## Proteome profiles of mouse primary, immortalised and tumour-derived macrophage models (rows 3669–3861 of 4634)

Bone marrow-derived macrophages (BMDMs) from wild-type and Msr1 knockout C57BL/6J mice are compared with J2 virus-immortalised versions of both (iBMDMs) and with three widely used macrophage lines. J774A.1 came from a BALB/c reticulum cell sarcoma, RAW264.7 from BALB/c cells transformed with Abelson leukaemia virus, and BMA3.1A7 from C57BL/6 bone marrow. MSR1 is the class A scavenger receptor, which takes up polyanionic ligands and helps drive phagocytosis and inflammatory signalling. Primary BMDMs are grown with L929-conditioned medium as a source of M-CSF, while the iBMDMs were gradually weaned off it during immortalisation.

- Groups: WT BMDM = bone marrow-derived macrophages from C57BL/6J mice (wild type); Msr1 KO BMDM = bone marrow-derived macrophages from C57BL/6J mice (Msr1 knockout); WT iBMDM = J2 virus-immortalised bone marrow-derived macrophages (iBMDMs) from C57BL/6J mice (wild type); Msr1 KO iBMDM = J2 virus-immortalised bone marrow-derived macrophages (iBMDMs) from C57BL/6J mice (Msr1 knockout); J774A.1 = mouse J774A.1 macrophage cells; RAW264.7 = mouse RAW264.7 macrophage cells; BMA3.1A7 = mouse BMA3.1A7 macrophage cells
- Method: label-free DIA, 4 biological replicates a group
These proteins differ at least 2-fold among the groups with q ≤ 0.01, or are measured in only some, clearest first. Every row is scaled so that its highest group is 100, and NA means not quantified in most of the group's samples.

| Gene name | Name | WT BMDM | Msr1 KO BMDM | WT iBMDM | Msr1 KO iBMDM | J774A.1 | RAW264.7 | BMA3.1A7 |
| --- | --- | --- | --- | --- | --- | --- | --- | --- |
| Cdk1 | Cyclin-dependent kinase 1 | 34 | 38 | 100 | 99 | 99 | 57 | 82 |
| Mapk9 | Mitogen-activated protein kinase 9 | 76 | 89 | 29 | 45 | 21 | 100 | NA |
| Ak1 | Adenylate kinase isoenzyme 1 | 34 | 17 | 78 | 17 | NA | 43 | 100 |
| Tor1a | Torsin-1A | 36 | 38 | 37 | 30 | 100 | 69 | 24 |
| Fam3c | Protein FAM3C | 66 | 64 | 57 | 97 | 100 | 46 | 50 |
| Oxct1 | Succinyl-CoA:3-ketoacid coenzyme A transferase 1, mitochondrial | 71 | 67 | 98 | 71 | 48 | 100 | 37 |
| Triobp | TRIO and F-actin-binding protein | 93 | 100 | 61 | 32 | 90 | 80 | 94 |
| Mia2 | Melanoma inhibitory activity protein 2 | 68 | 78 | 41 | 54 | 100 | 60 | 72 |
| Usp36 | Ubiquitin carboxyl-terminal hydrolase 36 | NA | NA | 58 | 100 | 81 | 35 | 92 |
| Rab5if | GEL complex subunit OPTI | 64 | 30 | 40 | 35 | 75 | 24 | 100 |
| Casp6 | Caspase-6 | 34 | 24 | 41 | 37 | 77 | 100 | 16 |
| Mdc1 | Mediator of DNA damage checkpoint protein 1 | 26 | 30 | 65 | 78 | 100 | 40 | 54 |
| Tulp3 | Tubby-related protein 3 | NA | NA | 22 | NA | 100 | 53 | NA |
| Gng12 | Guanine nucleotide-binding protein G(I)/G(S)/G(O) subunit gamma-12 | 100 | 70 | NA | 29 | 28 | 21 | NA |
| Llgl1 | Lethal(2) giant larvae protein homolog 1 | 38 | 45 | 48 | 38 | 100 | 98 | 54 |
| Epb41l5 | Band 4.1-like protein 5 | NA | NA | 46 | 100 | NA | 20 | 30 |
| Fam50a | Protein FAM50A | 41 | 47 | 100 | 77 | 64 | 87 | 70 |
| Rnf149 | E3 ubiquitin-protein ligase RNF149 | 29 | 57 | 29 | 77 | 100 | 47 | 48 |
| Terf2 | Telomeric repeat-binding factor 2 | 44 | 31 | 100 | 71 | 56 | 49 | 83 |
| Dnaja3 | DnaJ homolog subfamily A member 3, mitochondrial | 38 | 46 | 88 | 100 | 48 | 86 | 70 |
| Sec61g | Protein transport protein Sec61 subunit gamma | 39 | 40 | 29 | 52 | 100 | 48 | 19 |
| Coq8b | Atypical kinase COQ8B, mitochondrial | 81 | 100 | 49 | 53 | 30 | 69 | 62 |
| Golt1b | Vesicle transport protein GOT1B | 87 | 97 | 44 | 76 | 100 | 64 | 64 |
| Slfn5 | Schlafen family member 5 | 100 | 47 | NA | NA | NA | 21 | 33 |
| Prkag1 | 5'-AMP-activated protein kinase subunit gamma-1 | 100 | 55 | 40 | 28 | 95 | 52 | 37 |
| Xpo7 | Exportin-7 | 54 | 61 | 99 | 100 | 38 | 66 | 87 |
| Tbl2 | Transducin beta-like protein 2 | 69 | 56 | 70 | 100 | 70 | 73 | 40 |
| Zscan26 | Zinc finger and SCAN domain-containing protein 26 | 100 | 48 | 50 | 33 | NA | 47 | 26 |
| Setd6 | N-lysine methyltransferase SETD6 | NA | NA | 70 | 85 | 32 | 100 | 44 |
| Antkmt | Adenine nucleotide translocase lysine N-methyltransferase | 30 | 46 | 22 | 41 | 100 | 24 | 41 |
| Gpi | Glucose-6-phosphate isomerase | 88 | 93 | 56 | 50 | 49 | 83 | 100 |
| Q8K039 | Uncharacterized protein KIAA1143 homolog | 61 | 100 | 39 | 30 | 21 | 39 | 95 |
| Mtmr1 | Phosphatidylinositol-3-phosphate phosphatase MTMR1 | NA | 47 | 44 | 47 | 74 | 100 | 24 |
| Vapb | Vesicle-associated membrane protein-associated protein B | 100 | 94 | 74 | 59 | 90 | 50 | 92 |
| Ndufs4 | NADH dehydrogenase [ubiquinone] iron-sulfur protein 4, mitochondrial | 44 | 45 | 100 | 59 | 53 | 88 | 34 |
| Chka | Choline kinase alpha | NA | NA | 45 | 25 | 29 | NA | 100 |
| Vps35 | Vacuolar protein sorting-associated protein 35 | 96 | 100 | 82 | 86 | 55 | 59 | 41 |
| Crocc | Rootletin | NA | NA | 100 | 21 | NA | 82 | NA |
| Gtf3c2 | General transcription factor 3C polypeptide 2 | 49 | 44 | 68 | 78 | 66 | 71 | 100 |
| Golga1 | Golgin subfamily A member 1 | 52 | 69 | 32 | 77 | 100 | 65 | 54 |
| Plekha2 | Pleckstrin homology domain-containing family A member 2 | 58 | 55 | 41 | 31 | 57 | 100 | 35 |
| Stx17 | Syntaxin-17 | 89 | 100 | 52 | 38 | 45 | 49 | 39 |
| Pter | N-acetyltaurine hydrolase | NA | NA | 100 | 79 | 36 | 73 | 39 |
| Samhd1 | Deoxynucleoside triphosphate triphosphohydrolase SAMHD1 | 84 | 77 | 80 | 39 | 85 | 100 | 99 |
| Vps53 | Vacuolar protein sorting-associated protein 53 homolog | 100 | 87 | 56 | 62 | 38 | 65 | 54 |
| Smpd4 | Sphingomyelin phosphodiesterase 4 | 28 | 66 | 68 | 80 | 100 | 45 | 42 |
| Mrpl34 | Large ribosomal subunit protein bL34m | 69 | 59 | 100 | 92 | 83 | 60 | 45 |
| Xpa | DNA repair protein complementing XP-A cells homolog | NA | 27 | 100 | 42 | 72 | 87 | 85 |
| Lmnb1 | Lamin-B1 | 62 | 56 | 49 | 68 | 100 | 65 | 87 |
| Zcchc2 | Zinc finger CCHC domain-containing protein 2 | NA | NA | 24 | 100 | 65 | 33 | NA |
| G3bp2 | Ras GTPase-activating protein-binding protein 2 | 65 | 80 | 60 | 83 | 45 | 54 | 100 |
| Mylk | Myosin light chain kinase, smooth muscle | 100 | 93 | 45 | 44 | 63 | 62 | 60 |
| Txndc15 | Thioredoxin domain-containing protein 15 | 34 | 30 | 36 | 100 | 98 | 37 | 35 |
| Prkar2a | cAMP-dependent protein kinase type II-alpha regulatory subunit | 42 | 42 | 75 | 100 | 85 | 70 | 69 |
| Tprg1l | Tumor protein p63-regulated gene 1-like protein | 100 | 99 | NA | 26 | NA | NA | NA |
| Sec14l1 | SEC14-like protein 1 | 43 | NA | 29 | 42 | 78 | 70 | 100 |
| Pex14 | Peroxisomal membrane protein PEX14 | 100 | 92 | 93 | 85 | 44 | 75 | 93 |
| Ap1g1 | AP-1 complex subunit gamma-1 | 94 | 100 | 46 | 45 | 55 | 44 | 63 |
| Ndufv2 | NADH dehydrogenase [ubiquinone] flavoprotein 2, mitochondrial | 40 | 40 | 100 | 64 | 53 | 67 | 55 |
| Arid1b | AT-rich interactive domain-containing protein 1B | 79 | 65 | 60 | 68 | 100 | 51 | 31 |
| Coa7 | Cytochrome c oxidase assembly factor 7 | 40 | 41 | 97 | 100 | 52 | 38 | 53 |
| Kpna3 | Importin subunit alpha-4 | 75 | 81 | 54 | 64 | 47 | 53 | 100 |
| Sec11c | Signal peptidase complex catalytic subunit SEC11C | 51 | 100 | 29 | 50 | 53 | 54 | 43 |
| Golim4 | Golgi integral membrane protein 4 | 33 | 45 | NA | NA | 100 | 93 | 41 |
| Ncbp3 | Nuclear cap-binding protein subunit 3 | 42 | 49 | 57 | 63 | 100 | 62 | 59 |
| Lman2l | VIP36-like protein | 73 | 88 | 62 | 33 | 86 | 100 | 86 |
| Hspa13 | Heat shock 70 kDa protein 13 | 89 | 100 | 39 | 83 | 79 | 55 | 37 |
| Lrmda | Leucine-rich melanocyte differentiation-associated protein | 98 | 100 | NA | 30 | NA | NA | NA |
| Vps41 | Vacuolar protein sorting-associated protein 41 homolog | 97 | 100 | 97 | 82 | 38 | 71 | 36 |
| Smarcd2 | SWI/SNF-related matrix-associated actin-dependent regulator of chromatin subfamily D member 2 | 53 | 53 | 49 | 54 | 100 | 60 | 46 |
| Acbd6 | Acyl-CoA-binding domain-containing protein 6 | 77 | 40 | 54 | 100 | 42 | 41 | 89 |
| Lclat1 | Lysocardiolipin acyltransferase 1 | 39 | 48 | 30 | 48 | 100 | 39 | 96 |
| Rab33b | Ras-related protein Rab-33B | 72 | 79 | 56 | 56 | 100 | 54 | 36 |
| Sympk | Symplekin | 47 | 56 | 56 | 81 | 100 | 53 | 96 |
| Riok2 | Serine/threonine-protein kinase RIO2 | NA | NA | 99 | 80 | 47 | 75 | 100 |
| Ddx50 | ATP-dependent RNA helicase DDX50 | NA | 37 | 63 | 100 | 90 | 78 | 41 |
| Uprt | Uracil phosphoribosyltransferase homolog | 91 | 100 | 59 | 71 | 39 | 83 | 72 |
| Bcl10 | B-cell lymphoma/leukemia 10 | 100 | 72 | 49 | 38 | 62 | 74 | 58 |
| Tcea1 | Transcription elongation factor A protein 1 | 49 | 46 | 51 | 54 | 61 | 60 | 100 |
| Tgfb1 | Transforming growth factor beta-1 proprotein | 100 | 100 | 78 | 68 | 92 | 72 | 43 |
| Aggf1 | Angiogenic factor with G patch and FHA domains 1 | NA | NA | 40 | 100 | 48 | 51 | NA |
| Ube2t | Ubiquitin-conjugating enzyme E2 T | NA | NA | 47 | 100 | 66 | 21 | 58 |
| Wdr13 | WD repeat-containing protein 13 | 85 | 89 | 59 | 82 | 22 | 100 | 50 |
| Trappc10 | Trafficking protein particle complex subunit 10 | 100 | 70 | 25 | 28 | 42 | 49 | NA |
| Arl1 | ADP-ribosylation factor-like protein 1 | 53 | 34 | 88 | 94 | 100 | 59 | 43 |
| Kcmf1 | E3 ubiquitin-protein ligase KCMF1 | 89 | 100 | 46 | 42 | 36 | 51 | 78 |
| Tbk1 | Serine/threonine-protein kinase TBK1 | 88 | 100 | 51 | 49 | 67 | 69 | 43 |
| Cops5 | COP9 signalosome complex subunit 5 | 75 | 95 | 50 | 39 | 47 | 50 | 100 |
| Acss2 | Acetyl-coenzyme A synthetase, cytoplasmic | NA | NA | 33 | NA | 28 | 100 | 36 |
| Stard4 | StAR-related lipid transfer protein 4 | NA | NA | 72 | 100 | 27 | NA | 66 |
| Map2k2 | Dual specificity mitogen-activated protein kinase kinase 2 | 83 | 91 | 84 | 82 | 57 | 100 | 47 |
| Wdr4 | tRNA (guanine-N(7)-)-methyltransferase non-catalytic subunit WDR4 | NA | NA | 94 | 100 | 33 | 58 | 53 |
| Iba57 | Iron-sulfur cluster assembly factor IBA57, mitochondrial | NA | NA | 100 | 99 | 21 | 30 | NA |
| Camlg | Guided entry of tail-anchored proteins factor CAMLG | 100 | 61 | 57 | 66 | NA | 45 | 28 |
| Csnk2a2 | Casein kinase II subunit alpha' | 49 | 56 | 89 | 100 | 86 | 80 | 76 |
| Cox7c | Cytochrome c oxidase subunit 7C, mitochondrial | 89 | 100 | NA | 14 | 29 | NA | 32 |
| Ubxn1 | UBX domain-containing protein 1 | 70 | 70 | 67 | 57 | 45 | 100 | 67 |
| Nans | N-acetylneuraminate-9-phosphate synthase | 52 | 53 | 69 | 84 | 45 | 100 | 59 |
| Inpp5f | Phosphatidylinositide phosphatase SAC2 | 98 | 100 | 57 | 41 | NA | 54 | 38 |
| Casp1 | Caspase-1 | 100 | 97 | 51 | 50 | 60 | 50 | 73 |
| Retreg2 | Reticulophagy regulator 2 | 100 | 73 | 22 | 23 | 36 | 27 | 52 |
| Q9CYI0 | Protein Njmu-R1 | 42 | 77 | 27 | 23 | 72 | 100 | 27 |
| Tnrc6b | Trinucleotide repeat-containing gene 6B protein | 90 | 74 | 71 | 35 | 41 | 84 | 100 |
| Dph5 | Diphthine methyl ester synthase | NA | NA | 100 | 55 | 37 | 72 | 70 |
| Cfl1 | Cofilin-1 | 100 | 100 | 70 | 58 | 83 | 65 | 42 |
| Lsm6 | U6 snRNA-associated Sm-like protein LSm6 | 49 | 47 | 79 | 81 | 100 | 77 | 77 |
| Gnl1 | Guanine nucleotide-binding protein-like 1 | 49 | 57 | 82 | 57 | 53 | 87 | 100 |
| Timmdc1 | Complex I assembly factor TIMMDC1, mitochondrial | NA | NA | 100 | 82 | 36 | 69 | 34 |
| Polr2l | DNA-directed RNA polymerases I, II, and III subunit RPABC5 | 22 | 40 | 78 | 62 | 67 | 79 | 100 |
| Tango2 | Transport and Golgi organization 2 homolog | 55 | 56 | 62 | 66 | NA | 21 | 100 |
| Apoo | MICOS complex subunit Mic26 | 68 | 64 | 71 | 87 | 100 | 57 | 48 |
| Gemin6 | Gem-associated protein 6 | NA | NA | 100 | 73 | 30 | 47 | 81 |
| Mknk1 | MAP kinase-interacting serine/threonine-protein kinase 1 | 100 | 73 | 42 | 35 | 51 | 34 | 71 |
| Tsc2 | Tuberin | 87 | 100 | 65 | 38 | 39 | 47 | 50 |
| Polr2f | DNA-directed RNA polymerases I, II, and III subunit RPABC2 | 32 | 23 | 70 | 37 | 48 | 34 | 100 |
| Cdkal1 | Threonylcarbamoyladenosine tRNA methylthiotransferase | NA | 27 | 100 | 83 | 81 | 90 | NA |
| Hps3 | BLOC-2 complex member HPS3 | 60 | 78 | 34 | 23 | 100 | 37 | NA |
| Man2a2 | Alpha-mannosidase 2x | 40 | NA | 100 | 72 | 90 | 73 | 23 |
| Ap2m1 | AP-2 complex subunit mu | 97 | 100 | 44 | 49 | 72 | 43 | 43 |
| Dhx29 | ATP-dependent RNA helicase DHX29 | 56 | 49 | 60 | 100 | 46 | 98 | 85 |
| Zkscan1 | Zinc finger protein with KRAB and SCAN domains 1 | NA | NA | 100 | 29 | NA | 77 | NA |
| Pphln1 | Periphilin-1 | NA | NA | 33 | 100 | 90 | 53 | 61 |
| Wdr33 | pre-mRNA 3' end processing protein WDR33 | 40 | 45 | 100 | 91 | 93 | 82 | 83 |
| Rbm22 | Pre-mRNA-splicing factor RBM22 | 48 | 51 | 74 | 90 | 100 | 75 | 84 |
| Vps16 | Vacuolar protein sorting-associated protein 16 homolog | 98 | 100 | 90 | 71 | 55 | 78 | 49 |
| Q8C5K5 | Uncharacterized protein CXorf38 homolog | NA | NA | 26 | 100 | NA | 54 | NA |
| Spast | Spastin | 47 | 64 | 49 | 42 | 57 | 60 | 100 |
| Scaf8 | SR-related and CTD-associated factor 8 | 45 | 41 | 63 | 44 | 55 | 55 | 100 |
| Vps45 | Vacuolar protein sorting-associated protein 45 | 92 | 100 | 68 | 40 | 78 | 62 | 62 |
| Nelfb | Negative elongation factor B | 52 | 63 | 41 | 36 | 47 | 52 | 100 |
| Zpr1 | Zinc finger protein ZPR1 | 68 | 74 | 86 | 88 | 49 | 68 | 100 |
| Ghitm | Growth hormone-inducible transmembrane protein | 31 | 59 | 73 | 52 | 58 | 92 | 100 |
| Acod1 | Cis-aconitate decarboxylase | NA | NA | 26 | NA | NA | 100 | NA |
| Foxk2 | Forkhead box protein K2 | 69 | 30 | 55 | 88 | 83 | 100 | 69 |
| Mrpl17 | Large ribosomal subunit protein bL17m | 53 | 49 | 93 | 100 | 91 | 84 | 57 |
| Pde4d | 3',5'-cyclic-AMP phosphodiesterase 4D | NA | NA | NA | NA | NA | 100 | 32 |
| Wdr41 | WD repeat-containing protein 41 | 33 | 49 | 88 | 86 | 72 | 100 | NA |
| Mydgf | Myeloid-derived growth factor | 43 | 47 | 64 | 64 | 100 | 64 | 56 |
| Ptpn6 | Tyrosine-protein phosphatase non-receptor type 6 | 72 | 69 | 64 | 45 | 71 | 100 | 56 |
| Sapcd2 | Suppressor APC domain-containing protein 2 | NA | NA | NA | 41 | NA | 34 | 100 |
| Ubp1 | Upstream-binding protein 1 | NA | NA | 100 | 44 | 26 | 55 | 97 |
| Nrdc | Nardilysin | 47 | 48 | 66 | 71 | 51 | 100 | 56 |
| Cltb | Clathrin light chain B | 83 | 80 | 100 | 47 | 58 | 94 | 77 |
| Skp1 | S-phase kinase-associated protein 1 | 100 | 34 | 81 | 60 | 55 | 52 | 28 |
| Ercc2 | General transcription and DNA repair factor IIH helicase subunit XPD | NA | NA | 84 | 79 | 43 | 60 | 100 |
| Rps27 | Small ribosomal subunit protein eS27 | 48 | 54 | 68 | 57 | 66 | 73 | 100 |
| Coq5 | 2-methoxy-6-polyprenyl-1,4-benzoquinol methylase, mitochondrial | 28 | 48 | 89 | 100 | 94 | 82 | 56 |
| Sp3 | Transcription factor Sp3 | NA | NA | 72 | 56 | 100 | 57 | 49 |
| Coasy | Bifunctional coenzyme A synthase | 62 | 59 | 100 | 80 | 39 | 85 | 71 |
| Lacc1 | Purine nucleoside phosphorylase LACC1 | 86 | 100 | 36 | 59 | NA | 36 | 33 |
| Mark3 | MAP/microtubule affinity-regulating kinase 3 | 69 | 100 | 65 | 51 | 73 | 92 | 28 |
| Prr14 | Proline-rich protein 14 | NA | 28 | 22 | NA | 74 | 100 | 65 |
| Rbmx2 | RNA-binding motif protein, X-linked 2 | NA | NA | 49 | 44 | 100 | 34 | 19 |
| Trappc2l | Trafficking protein particle complex subunit 2-like protein | 61 | 58 | 71 | 100 | 82 | 65 | 40 |
| Ndufc2 | NADH dehydrogenase [ubiquinone] 1 subunit C2 | 63 | 37 | 100 | 68 | 97 | 80 | 52 |
| Gxylt1 | Glucoside xylosyltransferase 1 | 100 | 97 | 33 | 42 | 82 | 50 | 57 |
| Smap1 | Stromal membrane-associated protein 1 | 90 | 100 | 57 | 74 | 77 | 74 | 45 |
| Vps28 | Vacuolar protein sorting-associated protein 28 homolog | 100 | 72 | 36 | 35 | 29 | 38 | 40 |
| Ypel5 | Protein yippee-like 5 | 40 | 46 | 58 | 30 | 100 | 55 | 38 |
| Plcb3 | 1-phosphatidylinositol 4,5-bisphosphate phosphodiesterase beta-3 | 66 | 74 | 46 | 45 | 89 | 100 | 61 |
| Stmn2 | Stathmin-2 | 74 | 100 | 70 | NA | 47 | 42 | NA |
| Ccdc12 | Coiled-coil domain-containing protein 12 | 62 | 76 | 62 | 43 | 41 | 41 | 100 |
| Fdft1 | Squalene synthase | NA | NA | 29 | 69 | 100 | NA | NA |
| As3mt | Arsenite methyltransferase | NA | NA | NA | NA | 33 | 100 | NA |
| Nktr | NK-tumor recognition protein | 50 | 32 | 67 | 69 | 57 | 96 | 100 |
| Eepd1 | Endonuclease/exonuclease/phosphatase family domain-containing protein 1 | 71 | 47 | 54 | 100 | 74 | 71 | 36 |
| Rnf130 | E3 ubiquitin-protein ligase RNF130 | 34 | 100 | 19 | 52 | 67 | NA | NA |
| Nhlrc2 | NHL repeat-containing protein 2 | 36 | 47 | 71 | 55 | 47 | 100 | 38 |
| Tmem161a | Transmembrane protein 161A | NA | NA | 25 | NA | 100 | 91 | 83 |
| Vav1 | Proto-oncogene vav | 92 | 100 | 53 | 44 | 78 | 66 | 88 |
| Mrpl57 | Large ribosomal subunit protein mL63 | 39 | 65 | 100 | 100 | 73 | 74 | 50 |
| Rimoc1 | RAB7A-interacting MON1-CCZ1 complex subunit 1 | 100 | 83 | 32 | NA | NA | 57 | 84 |
| Pi4kb | Phosphatidylinositol 4-kinase beta | 90 | 74 | 65 | 33 | 55 | 100 | 50 |
| Slc25a11 | Mitochondrial 2-oxoglutarate/malate carrier protein | 100 | 89 | 64 | 57 | 91 | 57 | 48 |
| Bnip3l | BCL2/adenovirus E1B 19 kDa protein-interacting protein 3-like | 24 | 40 | 100 | 23 | NA | 82 | 34 |
| Srsf10 | Serine/arginine-rich splicing factor 10 | 48 | 53 | 59 | 77 | 100 | 72 | 79 |
| Mrpl55 | Large ribosomal subunit protein mL55 | 52 | 43 | 90 | 100 | 91 | 68 | 76 |
| Cdc42ep4 | Cdc42 effector protein 4 | 100 | 74 | 57 | 23 | 49 | 76 | 49 |
| Rpp40 | Ribonuclease P protein subunit p40 | 30 | NA | 100 | 98 | 51 | 63 | 56 |
| Gdpgp1 | GDP-D-glucose phosphorylase 1 | NA | NA | 69 | 25 | NA | 100 | NA |
| Aida | Axin interactor, dorsalization-associated protein | 90 | 62 | 49 | 41 | 100 | 84 | 26 |
| Pars2 | Probable proline--tRNA ligase, mitochondrial | NA | NA | 100 | 78 | 48 | 70 | 34 |
| Tlr9 | Toll-like receptor 9 | 92 | 52 | 46 | 27 | 100 | 44 | NA |
| Pag1 | Phosphoprotein associated with glycosphingolipid-enriched microdomains 1 | 51 | 68 | 47 | 32 | 100 | 31 | 40 |
| Naaa | N-acylethanolamine-hydrolyzing acid amidase | NA | 39 | NA | NA | NA | 100 | NA |
| Aftph | Aftiphilin | 100 | 84 | 55 | 34 | 37 | 77 | 73 |
| Naa11/Naa10 | N-alpha-acetyltransferase 11 | 60 | 62 | 78 | 47 | 90 | 84 | 100 |
| Cux1 | Homeobox protein cut-like 1 | 66 | 74 | 33 | 31 | 74 | 100 | 74 |
| Gnpat | Dihydroxyacetone phosphate acyltransferase | 63 | 27 | 100 | 89 | 88 | 28 | 69 |
| Opa1 | Dynamin-like GTPase OPA1, mitochondrial | 62 | 56 | 92 | 100 | 54 | 81 | 47 |
| Erap1 | Endoplasmic reticulum aminopeptidase 1 | 74 | 75 | 51 | 42 | 100 | 69 | 72 |
| Nom1 | Nucleolar MIF4G domain-containing protein 1 | NA | NA | 74 | 99 | 100 | 42 | 70 |
| Kti12 | Protein KTI12 homolog | NA | NA | 100 | 84 | 45 | 51 | 88 |